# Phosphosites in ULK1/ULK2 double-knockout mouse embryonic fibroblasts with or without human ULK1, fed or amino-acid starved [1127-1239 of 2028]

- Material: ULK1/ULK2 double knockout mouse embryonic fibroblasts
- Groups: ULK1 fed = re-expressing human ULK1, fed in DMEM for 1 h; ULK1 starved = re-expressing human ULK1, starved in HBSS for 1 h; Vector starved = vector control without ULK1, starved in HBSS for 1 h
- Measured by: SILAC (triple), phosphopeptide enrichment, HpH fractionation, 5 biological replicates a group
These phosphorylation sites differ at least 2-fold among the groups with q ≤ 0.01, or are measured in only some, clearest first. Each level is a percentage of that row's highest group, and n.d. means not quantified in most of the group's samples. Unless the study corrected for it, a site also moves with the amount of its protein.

{"symbol": "Dus2", "site": "T338", "accession": "Q9D7B1", "description": "tRNA-dihydrouridine(20) synthase [NAD(P)+]-like", "ULK1 fed": 36, "ULK1 starved": 78, "Vector starved": 100}
{"symbol": "Trim28", "site": "S697", "accession": "Q62318", "description": "Transcription intermediary factor 1-beta", "ULK1 fed": 48, "ULK1 starved": 79, "Vector starved": 100}
{"symbol": "Msn", "site": "S74", "accession": "P26041", "description": "Moesin", "ULK1 fed": 44, "ULK1 starved": 83, "Vector starved": 100}
{"symbol": "Usp37", "site": "S165", "accession": "Q8C0R0", "description": "Ubiquitin carboxyl-terminal hydrolase 37", "ULK1 fed": 100, "ULK1 starved": 36, "Vector starved": 33}
{"symbol": "Wdr46", "site": "S41", "accession": "Q9Z0H1", "description": "WD repeat-containing protein 46", "ULK1 fed": 100, "ULK1 starved": 43, "Vector starved": 33}
{"symbol": "E2f8", "site": "S71", "accession": "Q58FA4", "description": "Transcription factor E2F8", "ULK1 fed": 100, "ULK1 starved": 35, "Vector starved": 30}
{"symbol": "Map1b", "site": "S989", "accession": "P14873", "description": "Microtubule-associated protein 1B", "ULK1 fed": 38, "ULK1 starved": 100, "Vector starved": 92}
{"symbol": "Tom1l2", "site": "S500", "accession": "Q5SRX1", "description": "TOM1-like protein 2", "ULK1 fed": 65, "ULK1 starved": 100, "Vector starved": 30}
{"symbol": "Akap1", "site": "S286", "accession": "O08715", "description": "A-kinase anchor protein 1, mitochondrial", "ULK1 fed": 100, "ULK1 starved": 95, "Vector starved": 38}
{"symbol": "Bcas3", "site": "S488", "accession": "Q8CCN5", "description": "BCAS3 microtubule associated cell migration factor", "ULK1 fed": 100, "ULK1 starved": 63, "Vector starved": 44}
{"symbol": "Fkbp8", "site": "S3", "accession": "O35465", "description": "Peptidyl-prolyl cis-trans isomerase FKBP8", "ULK1 fed": 72, "ULK1 starved": 100, "Vector starved": 34}
{"symbol": "Slc4a4", "site": "S68", "accession": "O88343", "description": "Electrogenic sodium bicarbonate cotransporter 1", "ULK1 fed": 100, "ULK1 starved": 37, "Vector starved": 47}
{"symbol": "Sema4b", "site": "S804", "accession": "Q62179", "description": "Semaphorin-4B", "ULK1 fed": 41, "ULK1 starved": 100, "Vector starved": 100}
{"symbol": "Map1b", "site": "S2094", "accession": "P14873", "description": "Microtubule-associated protein 1B", "ULK1 fed": 31, "ULK1 starved": 100, "Vector starved": 81}
{"symbol": "Nup98", "site": "S839", "accession": "Q6PFD9", "description": "Nuclear pore complex protein Nup98-Nup96", "ULK1 fed": 47, "ULK1 starved": 78, "Vector starved": 100}
{"symbol": "Cobll1", "site": "S770", "accession": "Q3UMF0", "description": "Cordon-bleu protein-like 1", "ULK1 fed": 100, "ULK1 starved": 54, "Vector starved": 42}
{"symbol": "Eif4a3", "site": "T163", "accession": "Q91VC3", "description": "Eukaryotic initiation factor 4A-III", "ULK1 fed": 45, "ULK1 starved": 80, "Vector starved": 100}
{"symbol": "Id3", "site": "S31", "accession": "P41133", "description": "DNA-binding protein inhibitor ID-3", "ULK1 fed": 100, "ULK1 starved": 57, "Vector starved": 46}
{"symbol": "Ahnak", "site": "S3998", "accession": "E9Q616", "description": "AHNAK nucleoprotein", "ULK1 fed": 100, "ULK1 starved": 96, "Vector starved": 34}
{"symbol": "Cluh", "site": "S1300", "accession": "Q5SW19", "description": "Clustered mitochondria protein homolog", "ULK1 fed": 46, "ULK1 starved": 100, "Vector starved": 94}
{"symbol": "Tbcc", "site": "S162", "accession": "Q8VCN9", "description": "Tubulin-specific chaperone C", "ULK1 fed": 45, "ULK1 starved": 60, "Vector starved": 100}
{"symbol": "Champ1", "site": "S345", "accession": "Q8K327", "description": "Chromosome alignment-maintaining phosphoprotein 1", "ULK1 fed": 100, "ULK1 starved": 44, "Vector starved": 45}
{"symbol": "Junb", "site": "T252", "accession": "P09450", "description": "Transcription factor JunB", "ULK1 fed": 100, "ULK1 starved": 45, "Vector starved": 44}
{"symbol": "Pak1", "site": "T212", "accession": "O88643", "description": "Serine/threonine-protein kinase PAK 1", "ULK1 fed": 100, "ULK1 starved": 40, "Vector starved": 51}
{"symbol": "Dtl", "site": "T196", "accession": "Q3TLR7", "description": "Denticleless protein homolog", "ULK1 fed": 100, "ULK1 starved": 43, "Vector starved": 42}
{"symbol": "Ndrg3", "site": "S361", "accession": "Q9QYF9", "description": "Protein NDRG3", "ULK1 fed": 39, "ULK1 starved": 34, "Vector starved": 100}
{"symbol": "Dennd5b", "site": "S1076", "accession": "A2RSQ0", "description": "DENN domain-containing protein 5B", "ULK1 fed": 42, "ULK1 starved": 54, "Vector starved": 100}
{"symbol": "Ralgapa1", "site": "S774", "accession": "Q6GYP7", "description": "Ral GTPase-activating protein subunit alpha-1", "ULK1 fed": 20, "ULK1 starved": 93, "Vector starved": 100}
{"symbol": "Ccnt2", "site": "S549", "accession": "Q7TQK0", "description": "Cyclin-T2", "ULK1 fed": 46, "ULK1 starved": 76, "Vector starved": 100}
{"symbol": "Naa80", "site": "S8", "accession": "Q9R123", "description": "N-alpha-acetyltransferase 80", "ULK1 fed": 100, "ULK1 starved": 41, "Vector starved": 40}
{"symbol": "Stk10", "site": "S20", "accession": "O55098", "description": "Serine/threonine-protein kinase 10", "ULK1 fed": 100, "ULK1 starved": 61, "Vector starved": 40}
{"symbol": "Jup", "site": "S665", "accession": "Q02257", "description": "Junction plakoglobin", "ULK1 fed": 34, "ULK1 starved": 80, "Vector starved": 100}
{"symbol": "Gli2", "site": "S956", "accession": "Q0VGT2", "description": "Zinc finger protein GLI2", "ULK1 fed": 41, "ULK1 starved": 62, "Vector starved": 100}
{"symbol": "Tgfb1i1", "site": "S68", "accession": "Q62219", "description": "Transforming growth factor beta-1-induced transcript 1 protein", "ULK1 fed": 48, "ULK1 starved": 79, "Vector starved": 100}
{"symbol": "Bnip3l", "site": "S165", "accession": "Q9Z2F7", "description": "BCL2/adenovirus E1B 19 kDa protein-interacting protein 3-like", "ULK1 fed": 100, "ULK1 starved": 67, "Vector starved": 43}
{"symbol": "Aldh18a1", "site": "S420", "accession": "Q9Z110", "description": "Delta-1-pyrroline-5-carboxylate synthase", "ULK1 fed": 44, "ULK1 starved": 100, "Vector starved": 99}
{"symbol": "H1-1", "site": "S123", "accession": "P43275", "description": "Histone H1.1", "ULK1 fed": 100, "ULK1 starved": 38, "Vector starved": 18}
{"symbol": "Dennd5b", "site": "S833", "accession": "A2RSQ0", "description": "DENN domain-containing protein 5B", "ULK1 fed": 42, "ULK1 starved": 75, "Vector starved": 100}
{"symbol": "Aftph", "site": "S680", "accession": "Q80WT5", "description": "Aftiphilin", "ULK1 fed": 49, "ULK1 starved": 100, "Vector starved": 100}
{"symbol": "Akt1s1", "site": "S204", "accession": "Q9D1F4", "description": "Proline-rich AKT1 substrate 1", "ULK1 fed": 27, "ULK1 starved": 76, "Vector starved": 100}
{"symbol": "Eepd1", "site": "S173", "accession": "Q3TGW2", "description": "Endonuclease/exonuclease/phosphatase family domain-containing protein 1", "ULK1 fed": 100, "ULK1 starved": 58, "Vector starved": 39}
{"symbol": "Myof", "site": "S1793", "accession": "Q69ZN7", "description": "Myoferlin", "ULK1 fed": 96, "ULK1 starved": 100, "Vector starved": 40}
{"symbol": "Ddx24", "site": "S170", "accession": "Q9ESV0", "description": "ATP-dependent RNA helicase DDX24", "ULK1 fed": 100, "ULK1 starved": 48, "Vector starved": 42}
{"symbol": "Slc9a1", "site": "S603", "accession": "Q61165", "description": "Sodium/hydrogen exchanger 1", "ULK1 fed": 25, "ULK1 starved": 59, "Vector starved": 100}
{"symbol": "Ung", "site": "S23", "accession": "P97931", "description": "Uracil-DNA glycosylase", "ULK1 fed": 100, "ULK1 starved": 42, "Vector starved": 37}
{"symbol": "Ankhd1", "site": "S1554", "accession": "E9PUR0", "description": "Ankyrin repeat and KH domain containing 1", "ULK1 fed": 48, "ULK1 starved": 88, "Vector starved": 100}
{"symbol": "Pxdc1", "site": "S150", "accession": "Q8JZU6", "description": "PX domain-containing protein 1", "ULK1 fed": 100, "ULK1 starved": 34, "Vector starved": 44}
{"symbol": "Rhbdf1", "site": "S391", "accession": "Q6PIX5", "description": "Inactive rhomboid protein 1", "ULK1 fed": 100, "ULK1 starved": 54, "Vector starved": 43}
{"symbol": "Dnmt1", "site": "S140", "accession": "P13864", "description": "DNA (cytosine-5)-methyltransferase 1", "ULK1 fed": 100, "ULK1 starved": 38, "Vector starved": 35}
{"symbol": "Ablim1", "site": "S760", "accession": "Q8K4G5", "description": "Actin-binding LIM protein 1", "ULK1 fed": 36, "ULK1 starved": 100, "Vector starved": 94}
{"symbol": "Flnc", "site": "S1528", "accession": "Q8VHX6", "description": "Filamin-C", "ULK1 fed": 48, "ULK1 starved": 74, "Vector starved": 100}
{"symbol": "Mrtfa", "site": "S548", "accession": "Q8K4J6", "description": "Myocardin-related transcription factor A", "ULK1 fed": 100, "ULK1 starved": 72, "Vector starved": 47}
{"symbol": "Stx7", "site": "S129", "accession": "O70439", "description": "Syntaxin-7", "ULK1 fed": 100, "ULK1 starved": 36, "Vector starved": 44}
{"symbol": "Arhgef2", "site": "S885", "accession": "Q60875", "description": "Rho guanine nucleotide exchange factor 2", "ULK1 fed": 49, "ULK1 starved": 67, "Vector starved": 100}
{"symbol": "Farp1", "site": "S340", "accession": "F8VPU2", "description": "FERM, ARHGEF and pleckstrin domain-containing protein 1", "ULK1 fed": 100, "ULK1 starved": 44, "Vector starved": 45}
{"symbol": "Map1b", "site": "S1778", "accession": "P14873", "description": "Microtubule-associated protein 1B", "ULK1 fed": 31, "ULK1 starved": 98, "Vector starved": 100}
{"symbol": "Dennd4c", "site": "S1221", "accession": "A6H8H2", "description": "DENN domain-containing protein 4C", "ULK1 fed": 100, "ULK1 starved": 31, "Vector starved": 46}
{"symbol": "Atrx", "site": "T1172", "accession": "Q61687", "description": "Transcriptional regulator ATRX", "ULK1 fed": 100, "ULK1 starved": 45, "Vector starved": 65}
{"symbol": "Rmdn3", "site": "S83", "accession": "Q3UJU9", "description": "Regulator of microtubule dynamics protein 3", "ULK1 fed": 63, "ULK1 starved": 100, "Vector starved": 23}
{"symbol": "Mprip", "site": "S670", "accession": "P97434", "description": "Myosin phosphatase Rho-interacting protein", "ULK1 fed": 100, "ULK1 starved": 58, "Vector starved": 49}
{"symbol": "Tns3", "site": "S332", "accession": "Q5SSZ5", "description": "Tensin-3", "ULK1 fed": 42, "ULK1 starved": 47, "Vector starved": 100}
{"symbol": "Map1b", "site": "S1911", "accession": "P14873", "description": "Microtubule-associated protein 1B", "ULK1 fed": 31, "ULK1 starved": 100, "Vector starved": 68}
{"symbol": "Phactr4", "site": "S145", "accession": "Q501J7", "description": "Phosphatase and actin regulator 4", "ULK1 fed": 100, "ULK1 starved": 47, "Vector starved": 43}
{"symbol": "Reps1", "site": "S539", "accession": "O54916", "description": "RalBP1-associated Eps domain-containing protein 1", "ULK1 fed": 49, "ULK1 starved": 86, "Vector starved": 100}
{"symbol": "Knl1", "site": "S794", "accession": "Q66JQ7", "description": "Outer kinetochore KNL1 complex subunit KNL1", "ULK1 fed": 100, "ULK1 starved": 51, "Vector starved": 38}
{"symbol": "Lmna", "site": "S404", "accession": "P48678", "description": "Prelamin-A/C", "ULK1 fed": 100, "ULK1 starved": 46, "Vector starved": 40}
{"symbol": "Mtcl2", "site": "S1160", "accession": "E1U8D0", "description": "Microtubule cross-linking factor 2", "ULK1 fed": 39, "ULK1 starved": 67, "Vector starved": 100}
{"symbol": "Tns3", "site": "S894", "accession": "Q5SSZ5", "description": "Tensin-3", "ULK1 fed": 100, "ULK1 starved": 42, "Vector starved": 76}
{"symbol": "Spg21", "site": "S290", "accession": "Q9CQC8", "description": "Maspardin", "ULK1 fed": 100, "ULK1 starved": 100, "Vector starved": 25}
{"symbol": "Nes", "site": "S819", "accession": "Q6P5H2", "description": "Nestin", "ULK1 fed": 45, "ULK1 starved": 100, "Vector starved": 85}
{"symbol": "Map1b", "site": "S1151", "accession": "P14873", "description": "Microtubule-associated protein 1B", "ULK1 fed": 35, "ULK1 starved": 100, "Vector starved": 88}
{"symbol": "Prr12", "site": "T1295", "accession": "E9PYL2", "description": "Proline-rich protein 12", "ULK1 fed": 45, "ULK1 starved": 86, "Vector starved": 100}
{"symbol": "Slc1a4", "site": "S507", "accession": "O35874", "description": "Neutral amino acid transporter A", "ULK1 fed": 36, "ULK1 starved": 100, "Vector starved": 95}
{"symbol": "Phlpp2", "site": "S1179", "accession": "Q8BXA7", "description": "PH domain leucine-rich repeat-containing protein phosphatase 2", "ULK1 fed": 37, "ULK1 starved": 85, "Vector starved": 100}
{"symbol": "Tns1", "site": "S836", "accession": "E9Q0S6", "description": "Tensin-1", "ULK1 fed": 40, "ULK1 starved": 56, "Vector starved": 100}
{"symbol": "Pakap", "site": "S936", "accession": "O54931", "description": "PALM2-AKAP2 fusion protein", "ULK1 fed": 100, "ULK1 starved": 35, "Vector starved": 52}
{"symbol": "Tbx3", "site": "S456", "accession": "P70324", "description": "T-box transcription factor TBX3", "ULK1 fed": 100, "ULK1 starved": 64, "Vector starved": 39}
{"symbol": "Thrap3", "site": "S557", "accession": "Q569Z6", "description": "Thyroid hormone receptor-associated protein 3", "ULK1 fed": 38, "ULK1 starved": 100, "Vector starved": 64}
{"symbol": "Tcof1", "site": "T860", "accession": "O08784", "description": "Treacle protein", "ULK1 fed": 50, "ULK1 starved": 100, "Vector starved": 92}
{"symbol": "Snx16", "site": "S29", "accession": "Q8C080", "description": "Sorting nexin-16", "ULK1 fed": 100, "ULK1 starved": 42, "Vector starved": 47}
{"symbol": "Aff3", "site": "S782", "accession": "P51827", "description": "AF4/FMR2 family member 3", "ULK1 fed": 100, "ULK1 starved": 42, "Vector starved": 43}
{"symbol": "Hmox1", "site": "S242", "accession": "P14901", "description": "Heme oxygenase 1", "ULK1 fed": 100, "ULK1 starved": 42, "Vector starved": 36}
{"symbol": "Trim41", "site": "S447", "accession": "Q5NCC3", "description": "E3 ubiquitin-protein ligase TRIM41", "ULK1 fed": 39, "ULK1 starved": 87, "Vector starved": 100}
{"symbol": "Map1b", "site": "S1420", "accession": "P14873", "description": "Microtubule-associated protein 1B", "ULK1 fed": 29, "ULK1 starved": 100, "Vector starved": 91}
{"symbol": "Rab11fip5", "site": "S640", "accession": "Q8R361", "description": "Rab11 family-interacting protein 5", "ULK1 fed": 40, "ULK1 starved": 67, "Vector starved": 100}
{"symbol": "Recql5", "site": "S773", "accession": "Q8VID5", "description": "ATP-dependent DNA helicase Q5", "ULK1 fed": 49, "ULK1 starved": 77, "Vector starved": 100}
{"symbol": "Ankrd11", "site": "S838", "accession": "E9Q4F7", "description": "Ankyrin repeat domain-containing protein 11", "ULK1 fed": 100, "ULK1 starved": 48, "Vector starved": 47}
{"symbol": "Plec", "site": "S1562", "accession": "Q9QXS1", "description": "Plectin", "ULK1 fed": 90, "ULK1 starved": 100, "Vector starved": 46}
{"symbol": "Irs2", "site": "Y671", "accession": "P81122", "description": "Insulin receptor substrate 2", "ULK1 fed": 100, "ULK1 starved": 84, "Vector starved": 43}
{"symbol": "Zc3hc1", "site": "S358", "accession": "Q80YV2", "description": "Zinc finger C3HC-type protein 1", "ULK1 fed": 44, "ULK1 starved": 85, "Vector starved": 100}
{"symbol": "Arhgef11", "site": "S295", "accession": "Q68FM7", "description": "Rho guanine nucleotide exchange factor 11", "ULK1 fed": 49, "ULK1 starved": 86, "Vector starved": 100}
{"symbol": "Mcf2l", "site": "S621", "accession": "Q64096", "description": "Guanine nucleotide exchange factor DBS", "ULK1 fed": 100, "ULK1 starved": 37, "Vector starved": 44}
{"symbol": "Pitpnm3", "site": "S907", "accession": "Q3UHE1", "description": "Membrane-associated phosphatidylinositol transfer protein 3", "ULK1 fed": 100, "ULK1 starved": 59, "Vector starved": 37}
{"symbol": "Srbd1", "site": "S174", "accession": "Q497V5", "description": "S1 RNA-binding domain-containing protein 1", "ULK1 fed": 100, "ULK1 starved": 49, "Vector starved": 45}
{"symbol": "Peg12", "site": "S245", "accession": "Q9WVA7", "description": "FRAT3", "ULK1 fed": 45, "ULK1 starved": 69, "Vector starved": 100}
{"symbol": "Slc1a3", "site": "S512", "accession": "P56564", "description": "Excitatory amino acid transporter 1", "ULK1 fed": 100, "ULK1 starved": 42, "Vector starved": 53}
{"symbol": "Adam12", "site": "S848", "accession": "Q61824", "description": "Disintegrin and metalloproteinase domain-containing protein 12", "ULK1 fed": 100, "ULK1 starved": 28, "Vector starved": 28}
{"symbol": "Sf3b2", "site": "S844", "accession": "Q3UJB0", "description": "Splicing factor 3B subunit 2", "ULK1 fed": 45, "ULK1 starved": 67, "Vector starved": 100}
{"symbol": "Tcf12", "site": "S79", "accession": "Q61286", "description": "Transcription factor 12", "ULK1 fed": 46, "ULK1 starved": 57, "Vector starved": 100}
{"symbol": "Kmt2a", "site": "S2197", "accession": "P55200", "description": "Histone-lysine N-methyltransferase 2A", "ULK1 fed": 100, "ULK1 starved": 48, "Vector starved": 44}
{"symbol": "Arhgef6", "site": "S224", "accession": "Q8K4I3", "description": "Rho guanine nucleotide exchange factor 6", "ULK1 fed": 68, "ULK1 starved": 24, "Vector starved": 100}
{"symbol": "Clasp2", "site": "S333", "accession": "Q8BRT1", "description": "CLIP-associating protein 2", "ULK1 fed": 44, "ULK1 starved": 80, "Vector starved": 100}
{"symbol": "Cdc42bpg", "site": "S1481", "accession": "Q80UW5", "description": "Serine/threonine-protein kinase MRCK gamma", "ULK1 fed": 70, "ULK1 starved": 100, "Vector starved": 45}
{"symbol": "Ckap5", "site": "S1861", "accession": "A2AGT5", "description": "Cytoskeleton-associated protein 5", "ULK1 fed": 41, "ULK1 starved": 63, "Vector starved": 100}
{"symbol": "Ahnak", "site": "S3744", "accession": "E9Q616", "description": "AHNAK nucleoprotein", "ULK1 fed": 95, "ULK1 starved": 100, "Vector starved": 39}
{"symbol": "Tns3", "site": "S1436", "accession": "Q5SSZ5", "description": "Tensin-3", "ULK1 fed": 46, "ULK1 starved": 72, "Vector starved": 100}
{"symbol": "Phf14", "site": "S84", "accession": "Q9D4H9", "description": "PHD finger protein 14", "ULK1 fed": 71, "ULK1 starved": 100, "Vector starved": 35}
{"symbol": "Usp15", "site": "S229", "accession": "Q8R5H1", "description": "Ubiquitin carboxyl-terminal hydrolase 15", "ULK1 fed": 46, "ULK1 starved": 63, "Vector starved": 100}
{"symbol": "Dbr1", "site": "S489", "accession": "Q923B1", "description": "Lariat debranching enzyme", "ULK1 fed": 50, "ULK1 starved": 95, "Vector starved": 100}
{"symbol": "Mdc1", "site": "S929", "accession": "Q5PSV9", "description": "Mediator of DNA damage checkpoint protein 1", "ULK1 fed": 100, "ULK1 starved": 60, "Vector starved": 42}
{"symbol": "Klc2", "site": "S505", "accession": "O88448", "description": "Kinesin light chain 2", "ULK1 fed": 40, "ULK1 starved": 100, "Vector starved": 87}
{"symbol": "Plekho2", "site": "S395", "accession": "Q8K124", "description": "Pleckstrin homology domain-containing family O member 2", "ULK1 fed": 48, "ULK1 starved": 82, "Vector starved": 100}
{"symbol": "Phf3", "site": "S1909", "accession": "B2RQG2", "description": "PHD finger protein 3", "ULK1 fed": 100, "ULK1 starved": 46, "Vector starved": 54}